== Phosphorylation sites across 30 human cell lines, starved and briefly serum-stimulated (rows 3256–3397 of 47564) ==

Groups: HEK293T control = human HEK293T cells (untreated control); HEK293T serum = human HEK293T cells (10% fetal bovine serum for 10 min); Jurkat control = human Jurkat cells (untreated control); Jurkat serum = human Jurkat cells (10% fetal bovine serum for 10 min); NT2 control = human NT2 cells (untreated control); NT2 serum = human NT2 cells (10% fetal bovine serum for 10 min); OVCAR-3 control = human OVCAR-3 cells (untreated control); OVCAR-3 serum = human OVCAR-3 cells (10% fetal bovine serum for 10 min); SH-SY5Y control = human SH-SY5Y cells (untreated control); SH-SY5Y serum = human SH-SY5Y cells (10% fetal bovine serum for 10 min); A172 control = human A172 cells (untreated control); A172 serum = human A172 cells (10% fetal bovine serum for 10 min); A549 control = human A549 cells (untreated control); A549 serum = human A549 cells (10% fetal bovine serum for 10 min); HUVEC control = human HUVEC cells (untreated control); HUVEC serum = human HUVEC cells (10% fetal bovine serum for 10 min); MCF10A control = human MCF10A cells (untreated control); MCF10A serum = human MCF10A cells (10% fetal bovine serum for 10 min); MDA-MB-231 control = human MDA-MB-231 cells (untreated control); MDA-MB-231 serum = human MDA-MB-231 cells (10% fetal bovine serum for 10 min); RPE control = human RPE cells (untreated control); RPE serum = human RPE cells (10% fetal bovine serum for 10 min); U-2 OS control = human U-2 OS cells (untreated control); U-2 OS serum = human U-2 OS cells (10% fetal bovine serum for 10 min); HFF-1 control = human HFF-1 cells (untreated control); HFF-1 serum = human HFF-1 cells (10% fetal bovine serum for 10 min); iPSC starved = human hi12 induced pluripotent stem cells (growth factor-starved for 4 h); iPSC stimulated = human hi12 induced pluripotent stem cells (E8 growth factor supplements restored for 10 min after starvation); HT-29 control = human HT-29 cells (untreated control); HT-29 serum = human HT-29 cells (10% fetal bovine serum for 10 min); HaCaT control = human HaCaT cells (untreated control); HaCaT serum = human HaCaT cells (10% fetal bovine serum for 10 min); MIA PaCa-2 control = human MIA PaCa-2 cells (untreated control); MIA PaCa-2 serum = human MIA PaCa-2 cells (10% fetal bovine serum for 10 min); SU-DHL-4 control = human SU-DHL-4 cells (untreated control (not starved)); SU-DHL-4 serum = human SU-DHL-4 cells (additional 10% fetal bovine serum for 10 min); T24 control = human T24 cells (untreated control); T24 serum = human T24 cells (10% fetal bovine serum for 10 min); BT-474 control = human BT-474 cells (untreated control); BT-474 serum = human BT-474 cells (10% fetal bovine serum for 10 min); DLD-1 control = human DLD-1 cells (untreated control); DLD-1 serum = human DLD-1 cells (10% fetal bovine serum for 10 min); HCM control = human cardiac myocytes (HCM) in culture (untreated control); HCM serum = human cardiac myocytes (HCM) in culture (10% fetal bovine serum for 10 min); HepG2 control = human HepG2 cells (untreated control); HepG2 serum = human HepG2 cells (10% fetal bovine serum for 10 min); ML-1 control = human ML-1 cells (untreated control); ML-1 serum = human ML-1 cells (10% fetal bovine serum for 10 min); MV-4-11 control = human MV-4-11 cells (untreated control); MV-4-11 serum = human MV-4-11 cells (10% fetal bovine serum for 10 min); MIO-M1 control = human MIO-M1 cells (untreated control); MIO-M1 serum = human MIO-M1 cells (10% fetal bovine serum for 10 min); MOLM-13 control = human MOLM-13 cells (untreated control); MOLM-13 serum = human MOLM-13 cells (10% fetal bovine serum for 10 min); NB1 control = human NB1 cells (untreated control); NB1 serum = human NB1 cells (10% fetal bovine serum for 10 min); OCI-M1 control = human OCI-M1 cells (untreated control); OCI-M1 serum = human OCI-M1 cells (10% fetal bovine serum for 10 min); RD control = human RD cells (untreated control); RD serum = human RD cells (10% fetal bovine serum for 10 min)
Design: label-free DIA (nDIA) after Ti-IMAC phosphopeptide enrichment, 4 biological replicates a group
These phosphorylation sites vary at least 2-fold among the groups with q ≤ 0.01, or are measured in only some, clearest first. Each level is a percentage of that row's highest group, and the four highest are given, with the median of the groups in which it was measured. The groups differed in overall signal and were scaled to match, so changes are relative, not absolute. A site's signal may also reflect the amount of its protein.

BUD13 S407, BUD13 homolog [Q9BRD0]; SU-DHL-4 control (100), SU-DHL-4 serum (70), NT2 control (22), SH-SY5Y control (8), median of 36 (<1)
EDC4 T693, Enhancer of mRNA-decapping protein 4 [Q6P2E9]; HEK293T control (100), HEK293T serum (97), BT-474 control (97), BT-474 serum (92), median of 58 (33)
PRRX1 S21, Paired mesoderm homeobox protein 1 [P54821]; HFF-1 control (100), HCM control (95), MIO-M1 control (88), HFF-1 serum (52), median of 16 (28)
ARFGEF3 S2097, Brefeldin A-inhibited guanine nucleotide-exchange protein 3 [Q5TH69]; HT-29 serum (100), RD serum (84), RD control (83), HT-29 control (80), median of 38 (23)
LARP6 S447, La-related protein 6 [Q9BRS8]; HCM control (100), MIA PaCa-2 control (78), HFF-1 control (72), MIA PaCa-2 serum (70), median of 52 (19)
TKT S104, Transketolase [P29401]; MCF10A control (100), MCF10A serum (74), ML-1 serum (27), ML-1 control (27), median of 42 (3)
CIC S2291, Protein capicua homolog [Q96RK0]; U-2 OS serum (100), RPE serum (78), U-2 OS control (72), A172 serum (70), median of 52 (33)
SOBP S629, Sine oculis-binding protein homolog [A7XYQ1]; NB1 serum (100), NB1 control (93), HCM control (49), HepG2 serum (45), median of 38 (4)
METTL1 S27, tRNA (guanine-N(7)-)-methyltransferase [Q9UBP6]; T24 serum (100), HEK293T control (77), HaCaT serum (66), HEK293T serum (57), median of 48 (9)
CEP170 S630, Centrosomal protein of 170 kDa [Q5SW79]; Jurkat control (100), MV-4-11 serum (91), MV-4-11 control (82), SH-SY5Y serum (75), median of 56 (40)
TOP2B S1236, DNA topoisomerase 2-beta [Q02880]; BT-474 serum (100), BT-474 control (100), OCI-M1 control (73), OCI-M1 serum (66), median of 56 (12)
ARHGAP45 S73, Rho GTPase-activating protein 45 [Q92619]; MDA-MB-231 control (100), MV-4-11 control (95), MV-4-11 serum (85), MOLM-13 control (80), median of 44 (8)
PCBP1 S246, Poly(rC)-binding protein 1 [Q15365]; HCM serum (100), HCM control (53), ML-1 serum (41), HFF-1 serum (26), median of 52 (4)
LSR S643, Lipolysis-stimulated lipoprotein receptor [Q86X29]; DLD-1 control (100), iPSC starved (81), HT-29 control (72), DLD-1 serum (71), median of 38 (25)
BCL9 S687, B-cell CLL/lymphoma 9 protein [O00512]; NT2 control (100), NT2 serum (84), SH-SY5Y control (75), NB1 serum (71), median of 60 (19)
TP53BP1 S1317, TP53-binding protein 1 [Q12888]; ML-1 serum (100), MIO-M1 serum (86), ML-1 control (84), HT-29 serum (82), median of 60 (37)
SCCPDH S217, Saccharopine dehydrogenase-like oxidoreductase [Q8NBX0]; HepG2 serum (100), HepG2 control (85), NB1 serum (79), NB1 control (78), median of 40 (9)
DOCK10 S1318, Dedicator of cytokinesis protein 10 [Q96BY6]; RD serum (100), RD control (86), HFF-1 serum (81), HFF-1 control (67), median of 44 (8)
GSE1 S857, Genetic suppressor element 1 [Q14687]; OCI-M1 control (100), OCI-M1 serum (96), SH-SY5Y serum (79), iPSC stimulated (57), median of 48 (10)
PEAK1 S1250, Inactive tyrosine-protein kinase PEAK1 [Q9H792]; HFF-1 control (100), HCM control (69), HFF-1 serum (51), HUVEC control (43), median of 54 (5)
MCM4 S120, DNA replication licensing factor MCM4 [P33991]; HEK293T control (100), HEK293T serum (94), iPSC starved (78), iPSC stimulated (74), median of 56 (18)
MEX3B S442, RNA-binding protein MEX3B [Q6ZN04]; MIO-M1 control (100), MIO-M1 serum (99), NB1 serum (73), NB1 control (73), median of 50 (17)
BCL9L S942, B-cell CLL/lymphoma 9-like protein [Q86UU0]; HT-29 serum (100), HT-29 control (91), A549 serum (83), iPSC stimulated (73), median of 46 (20)
FRMD4B S372, FERM domain-containing protein 4B [Q9Y2L6]; NB1 control (100), NB1 serum (76), BT-474 control (72), BT-474 serum (52), median of 34 (5)
RBM14 S256, RNA-binding protein 14 [Q96PK6]; MV-4-11 control (100), ML-1 serum (90), MV-4-11 serum (72), MCF10A serum (56), median of 60 (16)
SPTAN1 S1323, Spectrin alpha chain, non-erythrocytic 1 [Q13813]; HCM control (100), HCM serum (64), RD control (49), HepG2 serum (44), median of 56 (6)
NACA S1204, Nascent polypeptide-associated complex subunit alpha, muscle-specific form [E9PAV3]; RD serum (100), RD control (100), NB1 serum (22), NB1 control (21), median of 42 (<1)
LMO7 T956, LIM domain only protein 7 [Q8WWI1]; HFF-1 control (100), HFF-1 serum (49), RPE serum (30), MIO-M1 control (19), median of 48 (5)
CDK18 S89, Cyclin-dependent kinase 18 [Q07002]; MCF10A control (100), ML-1 serum (81), MCF10A serum (78), NT2 control (73), median of 54 (13)
FANCI S407, Fanconi anemia group I protein [Q9NVI1]; NT2 control (100), NT2 serum (85), iPSC stimulated (74), iPSC starved (73), median of 44 (34)
ZNF513 S85, Zinc finger protein 513 [Q8N8E2]; SH-SY5Y serum (100), NB1 serum (70), NB1 control (63), SH-SY5Y control (62), median of 48 (13)
PTPN13 S345, Tyrosine-protein phosphatase non-receptor type 13 [Q12923]; HFF-1 serum (100), HFF-1 control (62), MCF10A serum (62), MCF10A control (54), median of 48 (11)
DOCK6 S2036, Dedicator of cytokinesis protein 6 [Q96HP0]; MV-4-11 control (100), MV-4-11 serum (98), OCI-M1 control (38), OCI-M1 serum (34), median of 38 (6)
SRGAP1 S940, SLIT-ROBO Rho GTPase-activating protein 1 [Q7Z6B7]; HCM serum (100), HCM control (44), MIA PaCa-2 serum (39), MCF10A serum (37), median of 48 (6)
PSEN2 S25, Presenilin-2 [P49810]; MCF10A control (100), MCF10A serum (77), HFF-1 control (51), NB1 serum (49), median of 54 (14)
FLNA S1630, Filamin-A [P21333]; HUVEC serum (100), HUVEC control (87), A172 serum (81), HFF-1 serum (77), median of 52 (19)
SH3BP4 S271, SH3 domain-binding protein 4 [Q9P0V3]; HCM serum (100), BT-474 serum (68), RPE serum (63), NB1 serum (50), median of 48 (8)
ARHGAP29 S913, Rho GTPase-activating protein 29 [Q52LW3]; OVCAR-3 serum (100), T24 serum (95), HCM serum (70), RPE serum (64), median of 52 (14)
PRKCQ S695, Protein kinase C theta type [Q04759]; OCI-M1 control (100), OCI-M1 serum (96), iPSC starved (78), HEK293T control (75), median of 44 (21)
FAM171A1 S644, Protein FAM171A1 [Q5VUB5]; HepG2 control (100), HepG2 serum (56), A172 control (51), SH-SY5Y control (50), median of 26 (14)
PLEC S720, Plectin [Q15149]; HT-29 serum (100), HT-29 control (96), T24 control (95), T24 serum (90), median of 60 (10)
ATN1 S677, Atrophin-1 [P54259]; MIA PaCa-2 serum (100), MIA PaCa-2 control (80), MCF10A control (58), NB1 serum (57), median of 58 (20)
BCL7B S114, B-cell CLL/lymphoma 7 protein family member B [Q9BQE9]; Jurkat serum (100), Jurkat control (91), OCI-M1 serum (90), OCI-M1 control (75), median of 24 (29)
EP400 S1728, E1A-binding protein p400 [Q96L91]; SH-SY5Y control (100), SH-SY5Y serum (87), NB1 serum (37), NB1 control (37), median of 32 (7)
ROCK2 S1374, Rho-associated protein kinase 2 [O75116]; HFF-1 control (100), HCM serum (58), HCM control (54), HFF-1 serum (52), median of 60 (8)
NFATC2IP S234, NFATC2-interacting protein [Q8NCF5]; DLD-1 control (100), MV-4-11 serum (86), DLD-1 serum (85), iPSC stimulated (82), median of 52 (32)
PKM T50, Pyruvate kinase PKM [P14618]; MIO-M1 control (100), ML-1 control (100), ML-1 serum (89), MIO-M1 serum (75), median of 44 (8)
FAM117A S306, Protein FAM117A [Q9C073]; OCI-M1 serum (100), OCI-M1 control (97), Jurkat serum (33), MV-4-11 serum (33), median of 22 (22)
CBARP S133, Voltage-dependent calcium channel beta subunit-associated regulatory protein [Q8N350]; HFF-1 serum (100), HFF-1 control (93), ML-1 control (69), ML-1 serum (65), median of 60 (13)
EHBP1 S787, EH domain-binding protein 1 [Q8NDI1]; HCM serum (100), U-2 OS serum (79), HFF-1 serum (74), MIO-M1 serum (59), median of 50 (9)
COBLL1 S344, Cordon-bleu protein-like 1 [Q53SF7]; MCF10A control (100), MCF10A serum (78), HaCaT serum (57), HepG2 serum (29), median of 48 (4)
LTV1 S17, Protein LTV1 homolog [Q96GA3]; HEK293T control (100), HEK293T serum (77), MIO-M1 serum (22), MDA-MB-231 control (16), median of 26 (6)
USP39 S46, Ubiquitin carboxyl-terminal hydrolase 39 [Q53GS9]; SH-SY5Y control (100), HEK293T control (93), OVCAR-3 control (93), NT2 control (91), median of 48 (23)
CCDC137 S233, Coiled-coil domain-containing protein 137 [Q6PK04]; OCI-M1 control (100), OCI-M1 serum (94), HEK293T control (86), HEK293T serum (76), median of 54 (19)
ITPRID2 S803, Protein ITPRID2 [P28290]; T24 control (100), A172 serum (94), A172 control (92), HT-29 serum (79), median of 36 (19)
PCDH1 S918, Protocadherin-1 [Q08174]; HaCaT control (100), HUVEC control (99), HUVEC serum (99), HaCaT serum (53), median of 24 (13)
TANC2 S1458, Protein TANC2 [Q9HCD6]; MIA PaCa-2 serum (100), MCF10A serum (93), HFF-1 serum (85), A549 serum (75), median of 56 (28)
MAP3K3 S147, Mitogen-activated protein kinase kinase kinase 3 [Q99759]; HUVEC control (100), HUVEC serum (96), MIO-M1 serum (67), MIA PaCa-2 serum (67), median of 56 (14)
TCF20 S1259, Transcription factor 20 [Q9UGU0]; MCF10A serum (100), HFF-1 serum (95), HaCaT serum (92), T24 serum (64), median of 56 (9)
NELFA T277, Negative elongation factor A [Q9H3P2]; T24 serum (100), MIA PaCa-2 serum (80), HaCaT serum (75), HT-29 serum (67), median of 58 (4)
USP35 S613, Ubiquitin carboxyl-terminal hydrolase 35 [Q9P2H5]; HCM serum (100), ML-1 serum (61), HCM control (60), HFF-1 serum (59), median of 52 (3)
DCLK2 S682, Serine/threonine-protein kinase DCLK2 [Q8N568]; A172 control (100), A172 serum (76), NB1 control (34), SH-SY5Y control (29), median of 24 (4)
ABLIM3 S599, Actin-binding LIM protein 3 [O94929]; MCF10A serum (100), HFF-1 serum (59), RPE serum (48), MCF10A control (48), median of 26 (7)
RAD52 T318, DNA repair protein RAD52 homolog [P43351]; U-2 OS control (100), U-2 OS serum (80), NT2 serum (75), NT2 control (30), median of 44 (6)
GIGYF2 S139, GRB10-interacting GYF protein 2 [Q6Y7W6]; MCF10A serum (100), MIO-M1 serum (53), A172 serum (53), MCF10A control (52), median of 58 (5)
MAL2 S2, Protein MAL2 [Q969L2]; MCF10A control (100), HT-29 serum (84), HT-29 control (79), HaCaT control (54), median of 22 (24)
IRS2 S346, Insulin receptor substrate 2 [Q9Y4H2]; ML-1 serum (100), OVCAR-3 serum (43), OVCAR-3 control (30), MCF10A serum (22), median of 38 (2)
CCDC9 S386, Coiled-coil domain-containing protein 9 [Q9Y3X0]; HCM serum (100), HT-29 serum (81), HFF-1 serum (72), MOLM-13 control (72), median of 60 (35)
HNRNPC S241, Heterogeneous nuclear ribonucleoproteins C1/C2 [P07910]; SU-DHL-4 control (100), SU-DHL-4 serum (91), MIA PaCa-2 serum (64), MIA PaCa-2 control (64), median of 36 (4)
INPP5D Y1022, Phosphatidylinositol 3,4,5-trisphosphate 5-phosphatase 1 [Q92835]; MV-4-11 control (100), MV-4-11 serum (82), MOLM-13 control (43), OCI-M1 serum (40), median of 14 (26)
CYBRD1 S232, Plasma membrane ascorbate-dependent reductase CYBRD1 [Q53TN4]; HFF-1 control (100), HFF-1 serum (100), HCM serum (34), RD control (30), median of 28 (5)
MAP4 S510, Microtubule-associated protein 4 [P27816]; HFF-1 control (100), HFF-1 serum (87), HUVEC serum (86), HUVEC control (79), median of 56 (26)
MAP1B S1312, Microtubule-associated protein 1B [P46821]; A172 serum (100), HUVEC serum (81), RPE serum (76), A172 control (68), median of 34 (27)
ANKRD34A S392, Ankyrin repeat domain-containing protein 34A [Q69YU3]; NB1 control (100), HFF-1 control (96), NB1 serum (71), A172 control (64), median of 42 (9)
ARHGEF17 S142, Rho guanine nucleotide exchange factor 17 [Q96PE2]; HFF-1 serum (100), HCM serum (72), HFF-1 control (62), HCM control (54), median of 50 (11)
LASP1 S194, LIM and SH3 domain protein 1 [Q14847]; BT-474 serum (100), BT-474 control (91), HCM control (40), HCM serum (38), median of 56 (7)
NAT10 S957, RNA cytidine acetyltransferase [Q9H0A0]; U-2 OS serum (100), HaCaT serum (44), MOLM-13 control (42), MOLM-13 serum (38), median of 46 (13)
SRSF1 S205, Serine/arginine-rich splicing factor 1 [Q07955]; Jurkat control (100), Jurkat serum (85), OVCAR-3 serum (58), HEK293T control (52), median of 46 (21)
NET1 S106, Neuroepithelial cell-transforming gene 1 protein [Q7Z628]; HEK293T control (100), OCI-M1 control (96), OCI-M1 serum (89), HEK293T serum (89), median of 56 (33)
RCAN3 S152, Calcipressin-3 [Q9UKA8]; HCM control (100), HCM serum (85), MIO-M1 control (83), MIA PaCa-2 serum (81), median of 60 (35)
TGFBR2 S409, TGF-beta receptor type-2 [P37173]; HepG2 control (100), HCM control (95), HCM serum (82), HepG2 serum (72), median of 28 (7)
ITGB4 S1518, Integrin beta-4 [P16144]; MCF10A serum (100), MCF10A control (82), HT-29 control (67), HT-29 serum (66), median of 30 (9)
TPRN S241, Taperin [Q4KMQ1]; A172 serum (100), A172 control (93), BT-474 control (78), BT-474 serum (77), median of 58 (16)
HUWE1 S1382, E3 ubiquitin-protein ligase HUWE1 [Q7Z6Z7]; iPSC starved (100), NT2 control (56), NT2 serum (50), iPSC stimulated (49), median of 52 (7)
IRF2BP1 S371, Interferon regulatory factor 2-binding protein 1 [Q8IU81]; SH-SY5Y control (100), SH-SY5Y serum (57), OVCAR-3 control (48), BT-474 control (47), median of 46 (12)
ABCC4 S665, ATP-binding cassette sub-family C member 4 [O15439]; A549 control (100), HFF-1 control (91), DLD-1 control (53), HCM control (46), median of 34 (9)
PFKM S667, ATP-dependent 6-phosphofructokinase, muscle type [P08237]; SU-DHL-4 control (100), SU-DHL-4 serum (85), SH-SY5Y control (81), SH-SY5Y serum (77), median of 52 (42)
POC5 S105, Centrosomal protein POC5 [Q8NA72]; SU-DHL-4 control (100), SU-DHL-4 serum (93), A172 control (31), Jurkat control (31), median of 46 (9)
TCF12 S386, Transcription factor 12 [Q99081]; SU-DHL-4 serum (100), HFF-1 serum (99), HFF-1 control (95), T24 serum (91), median of 54 (49)
AIF1L S134, Allograft inflammatory factor 1-like [Q9BQI0]; BT-474 serum (100), OVCAR-3 control (93), BT-474 control (91), OVCAR-3 serum (85), median of 34 (11)
MASTL S320, Serine/threonine-protein kinase greatwall [Q96GX5]; NT2 control (100), SU-DHL-4 control (98), NT2 serum (89), SU-DHL-4 serum (84), median of 58 (13)
HELZ T1163, Probable helicase with zinc finger domain [P42694]; HaCaT control (100), NB1 control (94), HT-29 control (73), BT-474 control (72), median of 48 (26)
SRA1 S48, Steroid receptor RNA activator 1 [Q9HD15]; HaCaT control (100), HaCaT serum (92), MIA PaCa-2 serum (86), T24 control (74), median of 56 (6)
MAP1B S1782, Microtubule-associated protein 1B [P46821]; HCM control (100), MIO-M1 serum (99), HCM serum (92), MIO-M1 control (84), median of 40 (20)
CSNK1G3 S345, Casein kinase I isoform gamma-3 [Q9Y6M4]; HFF-1 control (100), A549 serum (93), HFF-1 serum (88), HCM control (82), median of 58 (43)
SLMAP S452, Sarcolemmal membrane-associated protein [Q14BN4]; SU-DHL-4 serum (100), Jurkat control (58), SU-DHL-4 control (45), Jurkat serum (43), median of 52 (23)
WASH3P S366, Putative WAS protein family homolog 3 [C4AMC7]; HCM control (100), HCM serum (82), ML-1 serum (73), HFF-1 control (68), median of 32 (12)
MARK3 S601, MAP/microtubule affinity-regulating kinase 3 [P27448]; SH-SY5Y serum (100), Jurkat control (87), SH-SY5Y control (75), OVCAR-3 control (58), median of 40 (7)
SRCIN1 S324, SRC kinase signaling inhibitor 1 [Q9C0H9]; BT-474 control (100), BT-474 serum (77), HepG2 serum (16), HepG2 control (15), median of 12 (7)
PPP1R1C S65, Protein phosphatase 1 regulatory subunit 1C [Q8WVI7]; ML-1 serum (100), ML-1 control (68), RD control (<1), RD serum (<1), median of 6 (<1)
LRRC41 T327, Leucine-rich repeat-containing protein 41 [Q15345]; HCM serum (100), MIO-M1 serum (88), ML-1 serum (85), T24 serum (74), median of 56 (6)
TACC2 S2072, Transforming acidic coiled-coil-containing protein 2 [O95359]; HaCaT serum (100), HaCaT control (55), NT2 control (20), NT2 serum (17), median of 36 (3)
ELMO1 S344, Engulfment and cell motility protein 1 [Q92556]; Jurkat serum (100), Jurkat control (75), MOLM-13 serum (73), MV-4-11 control (62), median of 30 (14)
RACGAP1 T580, Rac GTPase-activating protein 1 [Q9H0H5]; MIO-M1 control (100), BT-474 control (84), T24 control (81), HaCaT control (71), median of 50 (37)
HIVEP1 S1158, Zinc finger protein 40 [P15822]; A172 control (100), HUVEC control (97), MIA PaCa-2 serum (81), A172 serum (77), median of 56 (24)
NHSL3 S979, NHS-like protein 3 [Q9P206]; ML-1 serum (100), RPE serum (76), OVCAR-3 serum (72), U-2 OS serum (59), median of 52 (7)
MAPT S552, Microtubule-associated protein tau [P10636]; NB1 control (100), NB1 serum (94), A172 control (29), BT-474 serum (27), median of 58 (3)
INF2 S1192, Inverted formin-2 [Q27J81]; MIA PaCa-2 serum (100), MIA PaCa-2 control (79), HUVEC control (51), NB1 serum (43), median of 38 (7)
BOD1L1 S1281, Biorientation of chromosomes in cell division protein 1-like 1 [Q8NFC6]; iPSC stimulated (100), iPSC starved (91), NT2 serum (88), A549 control (83), median of 52 (37)
PEAK1 S1217, Inactive tyrosine-protein kinase PEAK1 [Q9H792]; HFF-1 control (100), HCM control (42), RPE control (39), HFF-1 serum (36), median of 52 (9)
CTBP2 S424, C-terminal-binding protein 2 [P56545]; SH-SY5Y control (100), NB1 control (94), SH-SY5Y serum (74), NB1 serum (60), median of 44 (9)
ANLN S72, Anillin [Q9NQW6]; MIO-M1 control (100), MIO-M1 serum (88), OVCAR-3 serum (81), OVCAR-3 control (75), median of 60 (21)
TP53BP2 S576, Apoptosis-stimulating of p53 protein 2 [Q13625]; NT2 control (100), A172 control (89), NT2 serum (89), T24 control (86), median of 60 (34)
METTL15 S85, 12S rRNA N(4)-cytidine methyltransferase METTL15 [A6NJ78]; DLD-1 control (100), OCI-M1 control (92), OCI-M1 serum (66), DLD-1 serum (62), median of 42 (12)
AHNAK S5641, Neuroblast differentiation-associated protein AHNAK [Q09666]; HCM control (100), HFF-1 serum (99), MIO-M1 serum (93), HFF-1 control (72), median of 26 (7)
NCOR1 S88, Nuclear receptor corepressor 1 [O75376]; HCM serum (100), T24 serum (75), MIO-M1 serum (70), MV-4-11 serum (59), median of 44 (9)
RASAL2 S65, Ras GTPase-activating protein nGAP [Q9UJF2]; ML-1 control (100), ML-1 serum (95), OVCAR-3 control (81), U-2 OS control (79), median of 44 (27)
SETD1A S565, Histone-lysine N-methyltransferase SETD1A [O15047]; SU-DHL-4 control (100), SU-DHL-4 serum (92), HepG2 control (90), HepG2 serum (85), median of 40 (28)
LIN54 S635, Protein lin-54 homolog [Q6MZP7]; SU-DHL-4 control (100), SU-DHL-4 serum (91), HaCaT control (91), HaCaT serum (72), median of 20 (22)
CEP78 S654, Centrosomal protein of 78 kDa [Q5JTW2]; SU-DHL-4 serum (100), SU-DHL-4 control (97), Jurkat serum (85), Jurkat control (68), median of 48 (10)
STARD10 S259, START domain-containing protein 10 [Q9Y365]; BT-474 serum (100), BT-474 control (92), U-2 OS serum (16), HepG2 serum (7), median of 30 (1)
OCLN S369, Occludin [Q16625]; OVCAR-3 serum (100), HaCaT serum (90), OVCAR-3 control (79), HaCaT control (57), median of 38 (18)
RAB3GAP1 T908, Rab3 GTPase-activating protein catalytic subunit [Q15042]; NB1 serum (100), SU-DHL-4 control (97), SU-DHL-4 serum (88), NB1 control (84), median of 36 (8)
LMNA S619, Prelamin-A/C [P02545]; MCF10A control (100), MCF10A serum (72), HaCaT serum (21), HaCaT control (19), median of 38 (5)
FMN2 S361, Formin-2 [Q9NZ56]; HFF-1 serum (100), HFF-1 control (80), A172 serum (54), A172 control (42), median of 22 (3)
SP4 S594, Transcription factor Sp4 [Q02446]; SU-DHL-4 control (100), SU-DHL-4 serum (83), iPSC stimulated (77), SH-SY5Y control (68), median of 58 (18)
PLEKHA6 S867, Pleckstrin homology domain-containing family A member 6 [Q9Y2H5]; MCF10A serum (100), NB1 serum (90), HT-29 control (75), MCF10A control (74), median of 50 (17)
BCR S215, Breakpoint cluster region protein [P11274]; HFF-1 serum (100), ML-1 serum (93), RPE serum (90), T24 control (89), median of 54 (23)
ARID1A S698, AT-rich interactive domain-containing protein 1A [O14497]; SH-SY5Y control (100), SH-SY5Y serum (76), NT2 control (46), NT2 serum (26), median of 54 (7)
PALLD S728, Palladin [Q8WX93]; HFF-1 control (100), HFF-1 serum (91), U-2 OS serum (45), U-2 OS control (36), median of 34 (4)
EEIG2 S228, EEIG family member 2 [Q5T8I3]; MIO-M1 serum (100), HCM control (82), HCM serum (79), MIO-M1 control (76), median of 46 (26)
SRRM1 S549, Serine/arginine repetitive matrix protein 1 [Q8IYB3]; SU-DHL-4 serum (100), SU-DHL-4 control (85), T24 serum (75), HaCaT control (60), median of 58 (2)
SRRM1 S551, Serine/arginine repetitive matrix protein 1 [Q8IYB3]; SU-DHL-4 serum (100), SU-DHL-4 control (85), T24 serum (75), HaCaT control (60), median of 58 (2)
NOP2 T195, 28S rRNA (cytosine(4447)-C(5))-methyltransferase [P46087]; MIA PaCa-2 serum (100), MIA PaCa-2 control (94), SU-DHL-4 serum (48), SU-DHL-4 control (45), median of 30 (3)
PRR36 S1147, Proline-rich protein 36 [Q9H6K5]; A172 serum (100), A172 control (91), NB1 serum (85), NB1 control (72), median of 28 (16)
SH3KBP1 S493, SH3 domain-containing kinase-binding protein 1 [Q96B97]; A172 serum (100), SU-DHL-4 serum (76), MV-4-11 serum (62), ML-1 serum (55), median of 38 (17)
RIOK3 S112, Serine/threonine-protein kinase RIO3 [O14730]; HCM serum (100), HCM control (52), DLD-1 serum (24), MIO-M1 serum (24), median of 48 (6)
ZNF205 S292, Transcriptional repressor RHIT [O95201]; iPSC stimulated (100), NT2 serum (81), iPSC starved (75), T24 serum (69), median of 52 (17)
LAD1 S394, Ladinin-1 [O00515]; MCF10A serum (100), HaCaT serum (97), MCF10A control (70), HaCaT control (59), median of 20 (31)
ARHGAP27 S466, Rho GTPase-activating protein 27 [Q6ZUM4]; SU-DHL-4 serum (100), HaCaT control (91), SU-DHL-4 control (86), Jurkat control (72), median of 26 (3)
MSN S407, Moesin [P26038]; T24 serum (100), MV-4-11 control (93), T24 control (84), MV-4-11 serum (80), median of 38 (4)
CDC42EP1 T34, Cdc42 effector protein 1 [Q00587]; MIO-M1 serum (100), RPE serum (68), HCM control (45), HCM serum (35), median of 50 (5)